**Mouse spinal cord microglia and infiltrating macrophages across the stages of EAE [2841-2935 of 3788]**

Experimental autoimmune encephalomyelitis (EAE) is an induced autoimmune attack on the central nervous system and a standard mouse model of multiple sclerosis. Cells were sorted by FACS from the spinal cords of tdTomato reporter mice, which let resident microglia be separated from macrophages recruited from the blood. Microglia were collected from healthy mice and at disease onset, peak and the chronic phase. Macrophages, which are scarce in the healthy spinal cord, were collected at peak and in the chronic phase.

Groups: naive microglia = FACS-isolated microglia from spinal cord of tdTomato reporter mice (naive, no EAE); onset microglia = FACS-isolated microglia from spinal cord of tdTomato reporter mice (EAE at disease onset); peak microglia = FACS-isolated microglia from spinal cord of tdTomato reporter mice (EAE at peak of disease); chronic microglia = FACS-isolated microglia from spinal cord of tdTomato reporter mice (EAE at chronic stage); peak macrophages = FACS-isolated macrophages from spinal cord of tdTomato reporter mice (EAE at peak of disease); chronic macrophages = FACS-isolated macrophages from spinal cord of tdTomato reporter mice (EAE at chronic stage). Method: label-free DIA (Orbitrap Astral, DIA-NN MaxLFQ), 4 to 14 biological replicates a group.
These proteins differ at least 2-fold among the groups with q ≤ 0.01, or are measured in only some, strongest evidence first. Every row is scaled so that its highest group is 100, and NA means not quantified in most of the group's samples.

{"Gene name": "Stam2", "Accession": "O88811", "Description": "Signal transducing adapter molecule 2", "naive microglia": 47, "onset microglia": 36, "peak microglia": 67, "chronic microglia": 50, "peak macrophages": 100, "chronic macrophages": 51}
{"Gene name": "Cmbl", "Accession": "Q8R1G2", "Description": "Carboxymethylenebutenolidase homolog", "naive microglia": "NA", "onset microglia": 58, "peak microglia": 97, "chronic microglia": 100, "peak macrophages": 43, "chronic macrophages": "NA"}
{"Gene name": "Wipf1", "Accession": "Q8K1I7", "Description": "WAS/WASL-interacting protein family member 1", "naive microglia": 37, "onset microglia": 32, "peak microglia": 37, "chronic microglia": 41, "peak macrophages": 100, "chronic macrophages": 64}
{"Gene name": "Arfgef2", "Accession": "A2A5R2", "Description": "Brefeldin A-inhibited guanine nucleotide-exchange protein 2", "naive microglia": 54, "onset microglia": 49, "peak microglia": 79, "chronic microglia": 85, "peak macrophages": 100, "chronic macrophages": 84}
{"Gene name": "Pwwp3a", "Accession": "Q6DID5", "Description": "PWWP domain-containing DNA repair factor 3A", "naive microglia": 100, "onset microglia": 89, "peak microglia": 38, "chronic microglia": 56, "peak macrophages": 43, "chronic macrophages": 66}
{"Gene name": "Rdh10", "Accession": "Q8VCH7", "Description": "Retinol dehydrogenase 10", "naive microglia": 100, "onset microglia": 87, "peak microglia": 43, "chronic microglia": 56, "peak macrophages": 33, "chronic macrophages": 48}
{"Gene name": "Tti1", "Accession": "Q91V83", "Description": "TELO2-interacting protein 1 homolog", "naive microglia": 53, "onset microglia": 49, "peak microglia": 80, "chronic microglia": 63, "peak macrophages": 87, "chronic macrophages": 100}
{"Gene name": "Pnisr", "Accession": "A2AJT4", "Description": "Arginine/serine-rich protein PNISR", "naive microglia": 84, "onset microglia": 100, "peak microglia": 49, "chronic microglia": 56, "peak macrophages": 54, "chronic macrophages": 57}
{"Gene name": "Paip2", "Accession": "Q9D6V8", "Description": "Polyadenylate-binding protein-interacting protein 2", "naive microglia": 99, "onset microglia": 86, "peak microglia": 80, "chronic microglia": 37, "peak macrophages": 65, "chronic macrophages": 100}
{"Gene name": "Lama4", "Accession": "P97927", "Description": "Laminin subunit alpha-4", "naive microglia": 85, "onset microglia": 100, "peak microglia": 40, "chronic microglia": 50, "peak macrophages": 42, "chronic macrophages": 47}
{"Gene name": "Hapln2", "Accession": "Q9ESM3", "Description": "Hyaluronan and proteoglycan link protein 2", "naive microglia": 100, "onset microglia": 92, "peak microglia": 92, "chronic microglia": 78, "peak macrophages": 26, "chronic macrophages": "NA"}
{"Gene name": "Junb", "Accession": "P09450", "Description": "Transcription factor JunB", "naive microglia": 43, "onset microglia": 31, "peak microglia": 52, "chronic microglia": 51, "peak macrophages": 100, "chronic macrophages": 61}
{"Gene name": "Scly", "Accession": "Q9JLI6", "Description": "Selenocysteine lyase", "naive microglia": 44, "onset microglia": 48, "peak microglia": 65, "chronic microglia": 98, "peak macrophages": 100, "chronic macrophages": 50}
{"Gene name": "Rpl38", "Accession": "Q9JJI8", "Description": "Large ribosomal subunit protein eL38", "naive microglia": 45, "onset microglia": 46, "peak microglia": 100, "chronic microglia": 84, "peak macrophages": 93, "chronic macrophages": 44}
{"Gene name": "Bclaf1", "Accession": "Q8K019", "Description": "Bcl-2-associated transcription factor 1", "naive microglia": 84, "onset microglia": 100, "peak microglia": 55, "chronic microglia": 60, "peak macrophages": 48, "chronic macrophages": 64}
{"Gene name": "Elob", "Accession": "P62869", "Description": "Elongin-B", "naive microglia": 57, "onset microglia": 57, "peak microglia": 84, "chronic microglia": 88, "peak macrophages": 100, "chronic macrophages": 44}
{"Gene name": "DSCC1", "Accession": "Q14AI0", "Description": "Sister chromatid cohesion protein DCC1", "naive microglia": "NA", "onset microglia": "NA", "peak microglia": 100, "chronic microglia": 35, "peak macrophages": 87, "chronic macrophages": 43}
{"Gene name": "Psmb4", "Accession": "P99026", "Description": "Proteasome subunit beta type-4", "naive microglia": 70, "onset microglia": 71, "peak microglia": 81, "chronic microglia": 48, "peak macrophages": 50, "chronic macrophages": 100}
{"Gene name": "Rad50", "Accession": "P70388", "Description": "DNA repair protein RAD50", "naive microglia": 75, "onset microglia": 100, "peak microglia": 61, "chronic microglia": 70, "peak macrophages": 49, "chronic macrophages": 68}
{"Gene name": "Khsrp", "Accession": "Q3U0V1", "Description": "Far upstream element-binding protein 2", "naive microglia": 85, "onset microglia": 100, "peak microglia": 64, "chronic microglia": 71, "peak macrophages": 74, "chronic macrophages": 49}
{"Gene name": "Osbpl10", "Accession": "S4R1M9", "Description": "Oxysterol-binding protein-related protein 10", "naive microglia": 56, "onset microglia": 29, "peak microglia": 100, "chronic microglia": 58, "peak macrophages": 45, "chronic macrophages": 42}
{"Gene name": "Senp2", "Accession": "Q91ZX6", "Description": "Sentrin-specific protease 2", "naive microglia": 100, "onset microglia": 94, "peak microglia": 59, "chronic microglia": 77, "peak macrophages": 33, "chronic macrophages": "NA"}
{"Gene name": "Rbm15", "Accession": "Q0VBL3", "Description": "RNA-binding protein 15", "naive microglia": 91, "onset microglia": 100, "peak microglia": 53, "chronic microglia": 52, "peak macrophages": 47, "chronic macrophages": 60}
{"Gene name": "Hspbap1", "Accession": "Q8BK58", "Description": "HSPB1-associated protein 1", "naive microglia": 60, "onset microglia": 58, "peak microglia": 61, "chronic microglia": 47, "peak macrophages": 91, "chronic macrophages": 100}
{"Gene name": "Pfkfb1", "Accession": "P70266", "Description": "6-phosphofructo-2-kinase/fructose-2,6-bisphosphatase 1", "naive microglia": 83, "onset microglia": 100, "peak microglia": 55, "chronic microglia": 47, "peak macrophages": 26, "chronic macrophages": 86}
{"Gene name": "Eif4e", "Accession": "P63073", "Description": "Eukaryotic translation initiation factor 4E", "naive microglia": 50, "onset microglia": 53, "peak microglia": 89, "chronic microglia": 94, "peak macrophages": 100, "chronic macrophages": 55}
{"Gene name": "Q8R3C1", "Accession": "Q8R3C1", "Description": "Uncharacterized protein C2orf42 homolog", "naive microglia": 86, "onset microglia": 100, "peak microglia": 36, "chronic microglia": 56, "peak macrophages": "NA", "chronic macrophages": 43}
{"Gene name": "Hadha", "Accession": "Q8BMS1", "Description": "Trifunctional enzyme subunit alpha, mitochondrial", "naive microglia": 100, "onset microglia": 97, "peak microglia": 71, "chronic microglia": 78, "peak macrophages": 40, "chronic macrophages": 66}
{"Gene name": "Fxn", "Accession": "O35943", "Description": "Frataxin, mitochondrial", "naive microglia": 41, "onset microglia": 38, "peak microglia": 93, "chronic microglia": 70, "peak macrophages": 100, "chronic macrophages": 65}
{"Gene name": "Dcun1d1", "Accession": "Q9QZ73", "Description": "DCN1-like protein 1", "naive microglia": 38, "onset microglia": 38, "peak microglia": 61, "chronic microglia": 59, "peak macrophages": 100, "chronic macrophages": 46}
{"Gene name": "Pgp", "Accession": "Q8CHP8", "Description": "Glycerol-3-phosphate phosphatase", "naive microglia": 42, "onset microglia": 40, "peak microglia": 68, "chronic microglia": 74, "peak macrophages": 100, "chronic macrophages": 39}
{"Gene name": "Mitd1", "Accession": "Q8VDV8", "Description": "MIT domain-containing protein 1", "naive microglia": 38, "onset microglia": 58, "peak microglia": 77, "chronic microglia": 57, "peak macrophages": 100, "chronic macrophages": 59}
{"Gene name": "Arl15", "Accession": "Q8BGR6", "Description": "ADP-ribosylation factor-like protein 15", "naive microglia": 78, "onset microglia": 100, "peak microglia": 47, "chronic microglia": 44, "peak macrophages": 38, "chronic macrophages": 32}
{"Gene name": "Aldh18a1", "Accession": "Q9Z110", "Description": "Delta-1-pyrroline-5-carboxylate synthase", "naive microglia": 55, "onset microglia": 57, "peak microglia": 100, "chronic microglia": 70, "peak macrophages": 44, "chronic macrophages": 61}
{"Gene name": "Cyb561a3", "Accession": "Q6P1H1", "Description": "Lysosomal membrane ascorbate-dependent ferrireductase CYB561A3", "naive microglia": 53, "onset microglia": 45, "peak microglia": 52, "chronic microglia": 100, "peak macrophages": 43, "chronic macrophages": 36}
{"Gene name": "Msl2", "Accession": "Q69ZF8", "Description": "E3 ubiquitin-protein ligase MSL2", "naive microglia": 100, "onset microglia": 92, "peak microglia": 29, "chronic microglia": 44, "peak macrophages": 48, "chronic macrophages": 55}
{"Gene name": "Taf3", "Accession": "Q5HZG4", "Description": "Transcription initiation factor TFIID subunit 3", "naive microglia": 88, "onset microglia": 100, "peak microglia": 43, "chronic microglia": 50, "peak macrophages": 44, "chronic macrophages": 55}
{"Gene name": "Hepacam", "Accession": "Q640R3", "Description": "Hepatic and glial cell adhesion molecule", "naive microglia": 87, "onset microglia": 100, "peak microglia": 73, "chronic microglia": 79, "peak macrophages": 37, "chronic macrophages": 41}
{"Gene name": "Nup42", "Accession": "Q8CIC2", "Description": "Nucleoporin NUP42", "naive microglia": 69, "onset microglia": 100, "peak microglia": 38, "chronic microglia": 88, "peak macrophages": 27, "chronic macrophages": "NA"}
{"Gene name": "Tmem177", "Accession": "Q8BPE4", "Description": "Transmembrane protein 177", "naive microglia": 77, "onset microglia": 68, "peak microglia": 74, "chronic microglia": 100, "peak macrophages": 48, "chronic macrophages": 62}
{"Gene name": "Zdhhc6", "Accession": "Q9CPV7", "Description": "Palmitoyltransferase ZDHHC6", "naive microglia": 44, "onset microglia": 50, "peak microglia": 100, "chronic microglia": 87, "peak macrophages": 93, "chronic macrophages": 98}
{"Gene name": "Pfas", "Accession": "Q5SUR0", "Description": "Phosphoribosylformylglycinamidine synthase", "naive microglia": 80, "onset microglia": 100, "peak microglia": 43, "chronic microglia": 63, "peak macrophages": 48, "chronic macrophages": 78}
{"Gene name": "Zbtb14", "Accession": "Q08376", "Description": "Zinc finger and BTB domain-containing protein 14", "naive microglia": 87, "onset microglia": 100, "peak microglia": 42, "chronic microglia": 58, "peak macrophages": 44, "chronic macrophages": 49}
{"Gene name": "Cdc123", "Accession": "Q8CII2", "Description": "Translation initiation factor eIF2 assembly protein", "naive microglia": 48, "onset microglia": 38, "peak microglia": 100, "chronic microglia": 64, "peak macrophages": 84, "chronic macrophages": 59}
{"Gene name": "Trappc6a", "Accession": "Q78XR0", "Description": "Trafficking protein particle complex subunit 6A", "naive microglia": "NA", "onset microglia": "NA", "peak microglia": 52, "chronic microglia": 37, "peak macrophages": 100, "chronic macrophages": 56}
{"Gene name": "Enpp5", "Accession": "Q9EQG7", "Description": "Ectonucleotide pyrophosphatase/phosphodiesterase family member 5", "naive microglia": 73, "onset microglia": 61, "peak microglia": 100, "chronic microglia": 96, "peak macrophages": 36, "chronic macrophages": 37}
{"Gene name": "A2m", "Accession": "Q6GQT1", "Description": "Alpha-2-macroglobulin-P", "naive microglia": 100, "onset microglia": 83, "peak microglia": 82, "chronic microglia": 43, "peak macrophages": 37, "chronic macrophages": 61}
{"Gene name": "Gpatch1", "Accession": "Q9DBM1", "Description": "G patch domain-containing protein 1", "naive microglia": 88, "onset microglia": 100, "peak microglia": 48, "chronic microglia": 51, "peak macrophages": 44, "chronic macrophages": 52}
{"Gene name": "Tmem135", "Accession": "Q9CYV5", "Description": "Transmembrane protein 135", "naive microglia": 65, "onset microglia": 83, "peak microglia": 100, "chronic microglia": 88, "peak macrophages": 48, "chronic macrophages": 54}
{"Gene name": "Rab27b", "Accession": "Q99P58", "Description": "Ras-related protein Rab-27B", "naive microglia": "NA", "onset microglia": 100, "peak microglia": "NA", "chronic microglia": 26, "peak macrophages": "NA", "chronic macrophages": "NA"}
{"Gene name": "Pkn1", "Accession": "P70268", "Description": "Serine/threonine-protein kinase N1", "naive microglia": 68, "onset microglia": 67, "peak microglia": 52, "chronic microglia": 49, "peak macrophages": 57, "chronic macrophages": 100}
{"Gene name": "Rps19", "Accession": "Q9CZX8", "Description": "Small ribosomal subunit protein eS19", "naive microglia": 40, "onset microglia": 41, "peak microglia": 89, "chronic microglia": 62, "peak macrophages": 100, "chronic macrophages": 50}
{"Gene name": "Lsm11", "Accession": "Q8BUV6", "Description": "U7 snRNA-associated Sm-like protein LSm11", "naive microglia": 57, "onset microglia": 63, "peak microglia": 58, "chronic microglia": 45, "peak macrophages": 98, "chronic macrophages": 100}
{"Gene name": "Gpn3", "Accession": "Q9D3W4", "Description": "GPN-loop GTPase 3", "naive microglia": 39, "onset microglia": 32, "peak microglia": 63, "chronic microglia": 32, "peak macrophages": 62, "chronic macrophages": 100}
{"Gene name": "Slc30a1", "Accession": "Q60738", "Description": "Proton-coupled zinc antiporter SLC30A1", "naive microglia": 35, "onset microglia": 61, "peak microglia": 53, "chronic microglia": 59, "peak macrophages": 100, "chronic macrophages": 84}
{"Gene name": "Tsen2", "Accession": "Q6P7W5", "Description": "tRNA-splicing endonuclease subunit Sen2", "naive microglia": 79, "onset microglia": 100, "peak microglia": 59, "chronic microglia": 64, "peak macrophages": 41, "chronic macrophages": 60}
{"Gene name": "Kcnj2", "Accession": "P35561", "Description": "Inward rectifier potassium channel 2", "naive microglia": 87, "onset microglia": 45, "peak microglia": 52, "chronic microglia": 100, "peak macrophages": "NA", "chronic macrophages": "NA"}
{"Gene name": "Etv6", "Accession": "P97360", "Description": "Transcription factor ETV6", "naive microglia": 39, "onset microglia": 53, "peak microglia": 64, "chronic microglia": 58, "peak macrophages": 100, "chronic macrophages": 55}
{"Gene name": "Kbtbd8", "Accession": "Q3UQV5", "Description": "Kelch repeat and BTB domain-containing protein 8", "naive microglia": "NA", "onset microglia": "NA", "peak microglia": 100, "chronic microglia": 50, "peak macrophages": 30, "chronic macrophages": "NA"}
{"Gene name": "Tinagl1", "Accession": "Q99JR5", "Description": "Tubulointerstitial nephritis antigen-like", "naive microglia": "NA", "onset microglia": 100, "peak microglia": "NA", "chronic microglia": 19, "peak macrophages": "NA", "chronic macrophages": "NA"}
{"Gene name": "Vapb", "Accession": "Q9QY76", "Description": "Vesicle-associated membrane protein-associated protein B", "naive microglia": 80, "onset microglia": 80, "peak microglia": 91, "chronic microglia": 100, "peak macrophages": 79, "chronic macrophages": 45}
{"Gene name": "Wipi2", "Accession": "Q80W47", "Description": "WD repeat domain phosphoinositide-interacting protein 2", "naive microglia": 71, "onset microglia": 49, "peak microglia": 51, "chronic microglia": 59, "peak macrophages": 78, "chronic macrophages": 100}
{"Gene name": "Maoa", "Accession": "Q64133", "Description": "Amine oxidase [flavin-containing] A", "naive microglia": 100, "onset microglia": 100, "peak microglia": 76, "chronic microglia": 88, "peak macrophages": 30, "chronic macrophages": 34}
{"Gene name": "Tmem106b", "Accession": "Q80X71", "Description": "Transmembrane protein 106B", "naive microglia": 96, "onset microglia": 100, "peak microglia": 60, "chronic microglia": 69, "peak macrophages": 42, "chronic macrophages": 66}
{"Gene name": "Kat14", "Accession": "Q8CID0", "Description": "Cysteine-rich protein 2-binding protein", "naive microglia": 100, "onset microglia": 68, "peak microglia": 43, "chronic microglia": 57, "peak macrophages": 38, "chronic macrophages": 50}
{"Gene name": "Phyh", "Accession": "O35386", "Description": "Phytanoyl-CoA dioxygenase, peroxisomal", "naive microglia": 42, "onset microglia": 52, "peak microglia": 100, "chronic microglia": 71, "peak macrophages": 78, "chronic macrophages": "NA"}
{"Gene name": "Aip", "Accession": "O08915", "Description": "AH receptor-interacting protein", "naive microglia": 39, "onset microglia": 46, "peak microglia": 52, "chronic microglia": 48, "peak macrophages": 100, "chronic macrophages": 64}
{"Gene name": "Tmem38b", "Accession": "Q9DAV9", "Description": "Trimeric intracellular cation channel type B", "naive microglia": 38, "onset microglia": 36, "peak microglia": 49, "chronic microglia": 53, "peak macrophages": 100, "chronic macrophages": 54}
{"Gene name": "Mtmr4", "Accession": "Q91XS1", "Description": "Phosphatidylinositol-3,5-bisphosphate 3-phosphatase MTMR4", "naive microglia": "NA", "onset microglia": "NA", "peak microglia": 59, "chronic microglia": 42, "peak macrophages": 68, "chronic macrophages": 100}
{"Gene name": "Txlna", "Accession": "Q6PAM1", "Description": "Alpha-taxilin", "naive microglia": 45, "onset microglia": 47, "peak microglia": 100, "chronic microglia": 65, "peak macrophages": 95, "chronic macrophages": 65}
{"Gene name": "Dok1", "Accession": "P97465", "Description": "Docking protein 1", "naive microglia": 100, "onset microglia": 88, "peak microglia": 47, "chronic microglia": 57, "peak macrophages": 58, "chronic macrophages": 83}
{"Gene name": "Sdhc", "Accession": "Q9CZB0", "Description": "Succinate dehydrogenase cytochrome b560 subunit, mitochondrial", "naive microglia": 50, "onset microglia": 51, "peak microglia": 63, "chronic microglia": 100, "peak macrophages": 51, "chronic macrophages": 50}
{"Gene name": "Tollip", "Accession": "Q9QZ06", "Description": "Toll-interacting protein", "naive microglia": 46, "onset microglia": 42, "peak microglia": 100, "chronic microglia": 92, "peak macrophages": 97, "chronic macrophages": 51}
{"Gene name": "Camk2b", "Accession": "P28652", "Description": "Calcium/calmodulin-dependent protein kinase type II subunit beta", "naive microglia": 89, "onset microglia": 100, "peak microglia": 56, "chronic microglia": 66, "peak macrophages": 32, "chronic macrophages": "NA"}
{"Gene name": "Tmpo", "Accession": "Q61033", "Description": "Lamina-associated polypeptide 2, isoforms alpha/zeta", "naive microglia": 85, "onset microglia": 99, "peak microglia": 50, "chronic microglia": 46, "peak macrophages": 71, "chronic macrophages": 100}
{"Gene name": "Nefm", "Accession": "P08553", "Description": "Neurofilament medium polypeptide", "naive microglia": 30, "onset microglia": 32, "peak microglia": 47, "chronic microglia": 100, "peak macrophages": 64, "chronic macrophages": 47}
{"Gene name": "Acad8", "Accession": "Q9D7B6", "Description": "Isobutyryl-CoA dehydrogenase, mitochondrial", "naive microglia": 100, "onset microglia": 90, "peak microglia": 72, "chronic microglia": 81, "peak macrophages": 48, "chronic macrophages": 69}
{"Gene name": "Gramd1a", "Accession": "Q8VEF1", "Description": "Protein Aster-A", "naive microglia": 67, "onset microglia": 46, "peak microglia": 100, "chronic microglia": 68, "peak macrophages": 51, "chronic macrophages": 49}
{"Gene name": "Tma7", "Accession": "Q8K003", "Description": "Translation machinery-associated protein 7", "naive microglia": 79, "onset microglia": 100, "peak microglia": 60, "chronic microglia": 73, "peak macrophages": 70, "chronic macrophages": 48}
{"Gene name": "Cstf1", "Accession": "Q99LC2", "Description": "Cleavage stimulation factor subunit 1", "naive microglia": 79, "onset microglia": 100, "peak microglia": 55, "chronic microglia": 69, "peak macrophages": 47, "chronic macrophages": 59}
{"Gene name": "Fut4", "Accession": "Q11127", "Description": "Alpha-(1,3)-fucosyltransferase 4", "naive microglia": "NA", "onset microglia": "NA", "peak microglia": 53, "chronic microglia": 46, "peak macrophages": 88, "chronic macrophages": 100}
{"Gene name": "Dcp1a", "Accession": "Q91YD3", "Description": "mRNA-decapping enzyme 1A", "naive microglia": 42, "onset microglia": 41, "peak microglia": 64, "chronic microglia": 58, "peak macrophages": 100, "chronic macrophages": 54}
{"Gene name": "Elk3", "Accession": "P41971", "Description": "ETS domain-containing protein Elk-3", "naive microglia": 100, "onset microglia": 63, "peak microglia": 61, "chronic microglia": 84, "peak macrophages": 71, "chronic macrophages": 44}
{"Gene name": "Atp5me", "Accession": "Q06185", "Description": "ATP synthase F(0) complex subunit e, mitochondrial", "naive microglia": 66, "onset microglia": 71, "peak microglia": 91, "chronic microglia": 94, "peak macrophages": 100, "chronic macrophages": 49}
{"Gene name": "Nadsyn1", "Accession": "Q711T7", "Description": "Glutamine-dependent NAD(+) synthetase", "naive microglia": 41, "onset microglia": 43, "peak microglia": 58, "chronic microglia": 56, "peak macrophages": 95, "chronic macrophages": 100}
{"Gene name": "Slc35b4", "Accession": "Q8CIA5", "Description": "Nucleotide sugar transporter SLC35B4", "naive microglia": 34, "onset microglia": 59, "peak microglia": 63, "chronic microglia": 100, "peak macrophages": 67, "chronic macrophages": 49}
{"Gene name": "Rnf20", "Accession": "Q5DTM8", "Description": "E3 ubiquitin-protein ligase BRE1A", "naive microglia": 82, "onset microglia": 100, "peak microglia": 59, "chronic microglia": 49, "peak macrophages": 60, "chronic macrophages": 70}
{"Gene name": "Emc4", "Accession": "Q9CZX9", "Description": "ER membrane protein complex subunit 4", "naive microglia": 87, "onset microglia": 100, "peak microglia": 71, "chronic microglia": 86, "peak macrophages": 44, "chronic macrophages": 73}
{"Gene name": "Ppp1r12a", "Accession": "Q9DBR7", "Description": "Protein phosphatase 1 regulatory subunit 12A", "naive microglia": 78, "onset microglia": 70, "peak microglia": 60, "chronic microglia": 47, "peak macrophages": 59, "chronic macrophages": 100}
{"Gene name": "Mtnd1", "Accession": "P03888", "Description": "NADH-ubiquinone oxidoreductase chain 1", "naive microglia": 52, "onset microglia": 53, "peak microglia": 82, "chronic microglia": 100, "peak macrophages": 77, "chronic macrophages": 49}
{"Gene name": "Pacsin1", "Accession": "Q61644", "Description": "Protein kinase C and casein kinase substrate in neurons protein 1", "naive microglia": 83, "onset microglia": 66, "peak microglia": 100, "chronic microglia": 91, "peak macrophages": 44, "chronic macrophages": 55}
{"Gene name": "Retsat", "Accession": "Q64FW2", "Description": "All-trans-retinol 13,14-reductase", "naive microglia": 53, "onset microglia": 53, "peak microglia": 100, "chronic microglia": 72, "peak macrophages": 42, "chronic macrophages": 45}
{"Gene name": "Psmb1", "Accession": "O09061", "Description": "Proteasome subunit beta type-1", "naive microglia": 67, "onset microglia": 69, "peak microglia": 69, "chronic microglia": 50, "peak macrophages": 45, "chronic macrophages": 100}
{"Gene name": "Pld2", "Accession": "P97813", "Description": "Phospholipase D2", "naive microglia": 58, "onset microglia": 47, "peak microglia": 57, "chronic microglia": 68, "peak macrophages": 93, "chronic macrophages": 100}
{"Gene name": "Gpr180", "Accession": "Q8BPS4", "Description": "Integral membrane protein GPR180", "naive microglia": 100, "onset microglia": 97, "peak microglia": 58, "chronic microglia": 78, "peak macrophages": 47, "chronic macrophages": 50}